# Fecal organic acids and small anions in germ-free mice and in mice colonized with Escherichia coli, Bacteroides acidifaciens or a Clostridia consortium

Adult germ-free C57BL/6 mice were either left germ-free or colonized by gavage with Escherichia coli, Bacteroides acidifaciens or a consortium of Clostridia. Their feces were then profiled by capillary electrophoresis time-of-flight mass spectrometry. The study found that Clostridiales, which newborn mice lack, give the gut resistance to colonization by enteric pathogens. Comparing the colonized groups shows which fecal metabolites each kind of microbe adds or removes.

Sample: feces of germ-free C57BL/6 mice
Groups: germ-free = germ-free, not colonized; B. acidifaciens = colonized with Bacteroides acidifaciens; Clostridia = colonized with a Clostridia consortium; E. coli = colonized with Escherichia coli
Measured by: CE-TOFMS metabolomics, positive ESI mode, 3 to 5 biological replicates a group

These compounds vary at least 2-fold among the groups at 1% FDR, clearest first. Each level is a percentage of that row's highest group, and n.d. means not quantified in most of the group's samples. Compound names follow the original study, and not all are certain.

compound	germ-free	B. acidifaciens	Clostridia	E. coli
S-Sulfocysteine	100	8	3	81
N-Acetylaspartic acid	4	5	100	2
Sebacic acid	5	5	100	5
3-Phenylpropionic acid	100	73	6	74
Azelaic acid	8	7	100	8
Cysteic acid	7	10	100	6
2-Hydroxyglutaric acid	13	35	100	5
Succinic acid	5	100	16	19
3-(2-Hydroxyphenyl)propanoic acid	37	100	9	81
N-Acetyl-beta-alanine	64	47	11	100
Mucic acid	100	70	9	16
Lactic acid	94	14	100	12
N-Acetylglutamic acid	10	10	100	9
Uric acid	100	48	31	6
3-Hydroxy-3-methylglutaric acid	77	100	7	10
Phenyllactic acid	49	100	16	78
Fumaric acid	13	100	8	92
Glycerol 3-phosphate	9	12	100	10
trans-Aconitic acid	100	22	16	5
2-Oxoisovaleric acid	100	10	24	9
Malic acid	15	100	11	31
Isethionic acid	100	27	21	9
Pimelic acid	100	64	84	12
Malonic acid	38	28	100	27
2-Hydroxybutyric acid	59	23	100	55
Citramalic acid	62	78	100	24
5-Oxoproline	89	100	33	39
Glyceric acid	54	68	100	41
Levulinic acid	61	52	100	43

Succinic acid peaks in mice carrying B. acidifaciens, as expected, since Bacteroides release succinate as a fermentation end product. Uric acid is highest in germ-free feces and lowest with E. coli, which fits microbial breakdown of urate. The Clostridia group has the highest levels of several dicarboxylic acids, including sebacic and azelaic acid, and of 2-hydroxyglutaric acid.